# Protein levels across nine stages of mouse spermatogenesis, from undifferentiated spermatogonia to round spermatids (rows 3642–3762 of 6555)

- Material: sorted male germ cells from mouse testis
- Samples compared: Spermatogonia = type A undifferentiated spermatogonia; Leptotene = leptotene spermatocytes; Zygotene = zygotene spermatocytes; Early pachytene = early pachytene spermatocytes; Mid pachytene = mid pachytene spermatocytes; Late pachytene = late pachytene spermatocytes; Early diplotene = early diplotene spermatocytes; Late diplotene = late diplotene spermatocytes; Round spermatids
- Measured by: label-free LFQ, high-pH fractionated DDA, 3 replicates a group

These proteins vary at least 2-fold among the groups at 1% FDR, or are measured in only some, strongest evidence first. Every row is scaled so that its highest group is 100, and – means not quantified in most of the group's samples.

| Symbol | Protein | Spermatogonia | Leptotene | Zygotene | Early pachytene | Mid pachytene | Late pachytene | Early diplotene | Late diplotene | Round spermatids |
| --- | --- | --- | --- | --- | --- | --- | --- | --- | --- | --- |
| Otud4 | OTU domain-containing protein 4 | 78 | 100 | 70 | 54 | 49 | 52 | 44 | 38 | 48 |
| Nxt1 | NTF2-related export protein 1 | 32 | 29 | 26 | 45 | 50 | 63 | 93 | 100 | 79 |
| Zc2hc1a | Zinc finger C2HC domain-containing protein 1A | 32 | 100 | 97 | 82 | 53 | 53 | 35 | 27 | 44 |
| Synrg | Synergin gamma | 35 | 41 | 53 | 61 | 83 | 97 | 92 | 96 | 100 |
| Znf787 | Zinc finger protein 787 | 100 | – | 13 | 42 | 63 | 81 | 87 | 88 | 47 |
| Mark2 | Serine/threonine-protein kinase MARK2 | 41 | 57 | 53 | 44 | 86 | 100 | 100 | 89 | 65 |
| Znf24 | Zinc finger protein 24 | 36 | 29 | 44 | 73 | 100 | 96 | 80 | 25 | 39 |
| Pds5b | Sister chromatid cohesion protein PDS5 homolog B | 84 | 97 | 100 | 77 | 45 | 43 | 42 | 49 | 43 |
| Dbr1 | Lariat debranching enzyme | 28 | 100 | 93 | 81 | 70 | 88 | 70 | 36 | 46 |
| Eef2 | Elongation factor 2 | 100 | 71 | 40 | 44 | 52 | 51 | 41 | 40 | 48 |
| Cnpy3 | Protein canopy homolog 3 | 32 | 27 | 79 | 100 | 86 | 75 | 60 | 69 | 62 |
| Asf1b | Histone chaperone ASF1B | 29 | 84 | 90 | 100 | 62 | 57 | 52 | 57 | 37 |
| Rbmxl1 | RNA binding motif protein, X-linked-like-1 | 52 | 34 | 38 | 52 | 53 | 68 | 82 | 84 | 100 |
| Brd9 | Bromodomain-containing protein 9 | 27 | 14 | 27 | 61 | 100 | 93 | 67 | 61 | 45 |
| Rsrc2 | Arginine/serine-rich coiled-coil protein 2 | 31 | 86 | 62 | 54 | 81 | 90 | 92 | 77 | 100 |
| Tchp | Trichoplein keratin filament-binding protein | 17 | 46 | 21 | 75 | 65 | 100 | 48 | 38 | 28 |
| Elp6 | Elongator complex protein 6 | 36 | 100 | 54 | 42 | 19 | 36 | 31 | 22 | 41 |
| Ddost | Dolichyl-diphosphooligosaccharide--protein glycosyltransferase 48 kDa subunit | 36 | 43 | 100 | 96 | 50 | 37 | 59 | 76 | 56 |
| Septin8 | Septin-8 | 100 | 76 | 32 | 26 | 11 | 26 | 32 | 24 | 9 |
| Samd4a | Protein Smaug homolog 1 | 20 | 27 | 8 | – | – | – | – | – | 100 |
| Spcs3 | Signal peptidase complex subunit 3 | 28 | 33 | 59 | 68 | 100 | 76 | 99 | 99 | 84 |
| Asah1 | Acid ceramidase | 100 | 43 | 49 | 55 | 38 | 30 | 28 | 30 | 33 |
| Sptlc1 | Serine palmitoyltransferase 1 | 59 | 42 | 100 | 53 | 32 | 40 | 41 | 40 | 29 |
| Mthfsd | Methenyltetrahydrofolate synthase domain-containing protein | 2 | 30 | – | 10 | 29 | 64 | 66 | 100 | 52 |
| Dip2b | Disco-interacting protein 2 homolog B | 31 | 88 | 100 | 68 | 65 | 49 | 47 | 51 | 58 |
| Plekhf2 | Pleckstrin homology domain-containing family F member 2 | 57 | 25 | 32 | 47 | 100 | 69 | 70 | 52 | 54 |
| Dnajb14 | DnaJ homolog subfamily B member 14 | 16 | – | – | 24 | 21 | 30 | 31 | 45 | 100 |
| Sugp1 | SURP and G-patch domain-containing protein 1 | 49 | 100 | 62 | 40 | 47 | 45 | 42 | 39 | 42 |
| B3galt6 | Beta-1,3-galactosyltransferase 6 | 27 | 22 | 42 | 63 | 68 | 57 | 84 | 100 | 64 |
| Tmem263 | Transmembrane protein 263 | 6 | 19 | 41 | 32 | 43 | 100 | 55 | 36 | 67 |
| Acp1 | Low molecular weight phosphotyrosine protein phosphatase | 35 | 54 | 42 | 38 | 66 | 99 | 100 | 72 | 87 |
| Prrc2c | Protein PRRC2C | 100 | 73 | 39 | 42 | 49 | 52 | 40 | 35 | 37 |
| Pacrgl | PACRG-like protein | 24 | 30 | 52 | 45 | 70 | 74 | 100 | 62 | 95 |
| Zfyve21 | Zinc finger FYVE domain-containing protein 21 | 69 | 100 | 79 | 28 | 15 | 67 | – | – | – |
| Nceh1 | Neutral cholesterol ester hydrolase 1 | 73 | 68 | 100 | 82 | 29 | 23 | 16 | 27 | 24 |
| Nomo1 | BOS complex subunit NOMO1 | 39 | 41 | 66 | 70 | 68 | 66 | 75 | 100 | 90 |
| Hmgn5 | High mobility group nucleosome-binding domain-containing protein 5 | 100 | 59 | 37 | 34 | 38 | 21 | 27 | 18 | 50 |
| Spg7 | Mitochondrial inner membrane m-AAA protease component paraplegin | 35 | 45 | 81 | 100 | 78 | 76 | 71 | 77 | 74 |
| Slc22a16 | Solute carrier family 22 member 16 | – | – | – | – | – | 16 | 30 | 83 | 100 |
| Fignl1 | Fidgetin-like protein 1 | 52 | 66 | 100 | 70 | 84 | 59 | 39 | 26 | 31 |
| RtcA | RNA 3'-terminal phosphate cyclase | 42 | 42 | 36 | 42 | 62 | 71 | 59 | 94 | 100 |
| Rad51ap1 | RAD51-associated protein 1 | 18 | 100 | 62 | 30 | 85 | 82 | 80 | 65 | 81 |
| Psma5 | Proteasome subunit alpha type-5 | 90 | 76 | 39 | 45 | 89 | 91 | 89 | 94 | 100 |
| Trmt1l | tRNA (guanine(27)-N(2))-dimethyltransferase | 37 | 33 | 36 | 60 | 88 | 100 | 76 | 50 | 55 |
| Wdr70 | WD repeat-containing protein 70 | 35 | 44 | 34 | 37 | 62 | 89 | 88 | 95 | 100 |
| Crmp1 | Dihydropyrimidinase-related protein 1 | 100 | 5 | – | 15 | 56 | 25 | 18 | – | 14 |
| Rab11b | Ras-related protein Rab-11B | 36 | 37 | 64 | 100 | 64 | 54 | 63 | 64 | 62 |
| Arpc2 | Actin-related protein 2/3 complex subunit 2 | 100 | 73 | 62 | 52 | 40 | 37 | 36 | 35 | 47 |
| Cmas | N-acylneuraminate cytidylyltransferase | 100 | 74 | 50 | 45 | 41 | 40 | 27 | 27 | 24 |
| Mrtfb | Myocardin-related transcription factor B | 100 | 88 | 47 | 88 | 80 | 32 | 22 | 17 | 18 |
| Mfn1 | Mitofusin-1 | 34 | 55 | 66 | 80 | 100 | 72 | 61 | 86 | 58 |
| Septin7 | Septin-7 | 100 | 32 | 35 | 44 | 45 | 38 | 32 | 33 | 39 |
| Elavl3 | ELAV-like protein 3 | – | 37 | 81 | 100 | 70 | 33 | 22 | 15 | 33 |
| Actc1 | Actin, alpha cardiac muscle 1 | 94 | 100 | 81 | 66 | 39 | 32 | 22 | 28 | 81 |
| Oxsr1 | Serine/threonine-protein kinase OSR1 | 87 | 100 | 62 | 54 | 37 | 33 | 30 | 34 | 41 |
| Cdk7 | Cyclin-dependent kinase 7 | 40 | 36 | 53 | 60 | 92 | 100 | 92 | 99 | 78 |
| Cct3 | T-complex protein 1 subunit gamma | 60 | 57 | 42 | 41 | 68 | 83 | 85 | 100 | 92 |
| Ccdc181 | Coiled-coil domain-containing protein 181 | – | 7 | 3 | 4 | 12 | 31 | 21 | 38 | 100 |
| Mob1a | MOB kinase activator 1A | 36 | 99 | 100 | 66 | 58 | 58 | 49 | 51 | 49 |
| Baz2a | Bromodomain adjacent to zinc finger domain protein 2A | 41 | 43 | 60 | 88 | 99 | 100 | 88 | 79 | 70 |
| Slc12a4 | Solute carrier family 12 member 4 | 88 | 100 | 74 | 50 | 9 | 30 | 43 | 39 | 33 |
| Lrrc14 | Leucine-rich repeat-containing protein 14 | 18 | 27 | 28 | 58 | 100 | 81 | 93 | 50 | 61 |
| Mtnd5 | NADH-ubiquinone oxidoreductase chain 5 | 44 | 23 | 59 | 72 | 66 | 69 | 100 | 72 | 73 |
| Cfl2 | Cofilin-2 | 23 | 68 | 35 | 31 | 76 | 57 | 45 | 66 | 100 |
| Rab12 | Ras-related protein Rab-12 | 100 | 19 | 42 | 75 | 20 | – | – | – | 20 |
| Smad5 | Mothers against decapentaplegic homolog 5 | 33 | 41 | 100 | 95 | 67 | 61 | 46 | 32 | 16 |
| Pex1 | Peroxisomal ATPase PEX1 | 44 | 79 | 100 | 79 | 43 | 39 | 39 | 40 | 39 |
| Ppp3ca | Protein phosphatase 3 catalytic subunit alpha | 59 | 26 | 31 | 15 | 20 | 31 | 68 | 63 | 100 |
| Paxip1 | PAX-interacting protein 1 | 64 | 100 | 69 | 62 | 52 | 44 | 23 | 29 | 38 |
| Aif1l | Allograft inflammatory factor 1-like | 8 | 100 | 61 | 43 | 19 | – | – | – | – |
| Rngtt | mRNA-capping enzyme | 34 | 100 | 85 | 79 | 70 | 67 | 48 | 46 | 48 |
| Xrn1 | 5'-3' exoribonuclease 1 | 86 | 100 | 40 | 45 | 21 | 30 | 24 | 28 | 37 |
| Camkk2 | Calcium/calmodulin-dependent protein kinase kinase 2 | 100 | 10 | 19 | 11 | 7 | 7 | 10 | 15 | 5 |
| Borcs8 | BLOC-1-related complex subunit 8 | – | 18 | – | 24 | 14 | 39 | 57 | 57 | 100 |
| L3mbtl2 | Lethal(3)malignant brain tumor-like protein 2 | 100 | 12 | – | 9 | 14 | 14 | 16 | 13 | 9 |
| Chm | Rab proteins geranylgeranyltransferase component A 1 | 95 | 86 | 100 | 93 | 27 | – | 20 | – | 15 |
| Abl2 | Tyrosine-protein kinase ABL2 | 100 | 80 | 60 | 66 | 51 | 38 | 27 | 22 | 25 |
| Nudcd1 | NudC domain-containing protein 1 | 82 | 50 | 44 | 42 | 79 | 100 | 95 | 95 | 89 |
| Ap3d1 | AP-3 complex subunit delta-1 | 35 | 87 | 100 | 66 | 58 | 61 | 55 | 47 | 68 |
| Cdc42bpa | Serine/threonine-protein kinase MRCK alpha | 19 | 52 | 100 | 31 | 3 | 20 | 19 | 17 | 3 |
| Hira | Protein HIRA | 62 | 74 | 100 | 70 | 43 | 28 | 20 | 27 | 29 |
| Tmem70 | Transmembrane protein 70, mitochondrial | 18 | 25 | 61 | 100 | 82 | 61 | 59 | 37 | 36 |
| Ssbp1 | Single-stranded DNA-binding protein, mitochondrial | 100 | 52 | 64 | 88 | 59 | 41 | 30 | 33 | 33 |
| Rspry1 | RING finger and SPRY domain-containing protein 1 | 24 | 92 | 100 | 83 | 40 | 18 | 21 | 33 | 18 |
| Ttll9 | Probable tubulin polyglutamylase TTLL9 | – | – | – | – | 7 | – | – | 6 | 100 |
| Tnpo1 | Transportin-1 | 100 | 60 | 42 | 31 | 54 | 64 | 57 | 76 | 82 |
| Ola1 | Obg-like ATPase 1 | 41 | 51 | 39 | 40 | 74 | 89 | 100 | 91 | 89 |
| Zdhhc17 | Palmitoyltransferase ZDHHC17 | 22 | – | 31 | 52 | 57 | 74 | 78 | 100 | 67 |
| Dpy19l1 | Protein C-mannosyl-transferase DPY19L1 | 30 | 43 | 33 | 29 | 23 | 36 | 100 | 70 | 81 |
| Q8R3Y5 | Uncharacterized protein C19orf47 homolog | 27 | 20 | 13 | 35 | 69 | 100 | 100 | 82 | 66 |
| Ccdc62 | Coiled-coil domain-containing protein 62 | 10 | 100 | 19 | 31 | 12 | 9 | 24 | 41 | 21 |
| Psmd11 | 26S proteasome non-ATPase regulatory subunit 11 | 80 | 53 | 42 | 47 | 79 | 92 | 100 | 92 | 99 |
| Mettl16 | RNA N(6)-adenosine-methyltransferase METTL16 | 98 | 100 | 52 | 50 | 59 | 53 | 49 | 34 | 52 |
| Spart | Spartin | 48 | 41 | 41 | 84 | 100 | 71 | 42 | 31 | 45 |
| Kti12 | Protein KTI12 homolog | 100 | 31 | 23 | 23 | 45 | 50 | 40 | 38 | 48 |
| Lonp2 | Lon protease homolog 2, peroxisomal | 50 | 42 | 81 | 100 | 60 | 45 | 40 | 32 | 34 |
| Nipsnap2 | Protein NipSnap homolog 2 | 58 | 48 | 100 | 73 | 31 | 16 | 19 | 23 | 9 |
| Psma1 | Proteasome subunit alpha type-1 | 62 | 44 | 42 | 39 | 83 | 86 | 100 | 91 | 95 |
| Arhgap33 | Rho GTPase-activating protein 33 | 15 | 95 | 56 | 99 | 100 | 92 | 83 | 93 | 89 |
| Taok3 | Serine/threonine-protein kinase TAO3 | 78 | 9 | 89 | 100 | 12 | – | 9 | 12 | 7 |
| Dis3l2 | DIS3-like exonuclease 2 | 52 | 69 | 50 | 40 | 32 | 31 | 34 | 33 | 100 |
| Ccdc51 | Mitochondrial potassium channel | 76 | – | 9 | 21 | 55 | 100 | 79 | 86 | 75 |
| Mkrn2 | E3 ubiquitin-protein ligase makorin-2 | 100 | 82 | 55 | 56 | 50 | 40 | 33 | 33 | 29 |
| Dctn5 | Dynactin subunit 5 | 32 | 27 | 44 | 40 | 45 | 94 | 92 | 100 | 99 |
| Camlg | Guided entry of tail-anchored proteins factor CAMLG | 30 | 43 | 60 | 52 | 55 | 65 | 80 | 100 | 81 |
| Ranbp2 | E3 SUMO-protein ligase RanBP2 | 67 | 64 | 69 | 100 | 67 | 50 | 48 | 48 | 39 |
| Mrps25 | Small ribosomal subunit protein mS25 | 41 | 27 | 33 | 28 | 60 | 42 | 100 | 56 | 50 |
| Nudt9 | ADP-ribose pyrophosphatase, mitochondrial | 33 | 53 | 41 | 35 | 39 | 65 | 64 | 72 | 100 |
| Eif4ebp1 | Eukaryotic translation initiation factor 4E-binding protein 1 | 72 | 100 | 52 | – | 29 | 20 | 17 | – | 20 |
| Fbxo30 | F-box only protein 30 | 51 | 36 | 37 | 48 | 88 | 100 | 71 | 50 | 58 |
| Kbtbd4 | Kelch repeat and BTB domain-containing protein 4 | 100 | 33 | 26 | 24 | 12 | 19 | – | – | – |
| Vps45 | Vacuolar protein sorting-associated protein 45 | 56 | 75 | 100 | 74 | 44 | 35 | 16 | 44 | 45 |
| Abat | 4-aminobutyrate aminotransferase, mitochondrial | 100 | 20 | 13 | 15 | 19 | – | 13 | – | 31 |
| Med16 | Mediator of RNA polymerase II transcription subunit 16 | 49 | 48 | 25 | 49 | 84 | 100 | 75 | 40 | 59 |
| Txnl4b | Thioredoxin-like protein 4B | 20 | 32 | 31 | 16 | 37 | 39 | 47 | 68 | 100 |
| Pa2g4 | Proliferation-associated protein 2G4 | 76 | 64 | 45 | 41 | 64 | 81 | 83 | 93 | 100 |
| Egln1 | Egl nine homolog 1 | 100 | 66 | 27 | 31 | 14 | – | – | – | – |
| Zfp41 | Zinc finger protein 41 | 9 | – | – | 22 | 67 | 100 | 37 | 43 | 35 |
| Dnaja3 | DnaJ homolog subfamily A member 3, mitochondrial | 61 | 62 | 100 | 95 | 64 | 40 | 34 | 46 | 37 |
| Lgals7 | Galectin-7 | 100 | 1 | 2 | – | – | – | 2 | 3 | – |
| Ccz1 | Vacuolar fusion protein CCZ1 homolog | 30 | 35 | 77 | 50 | 44 | 57 | 65 | 75 | 100 |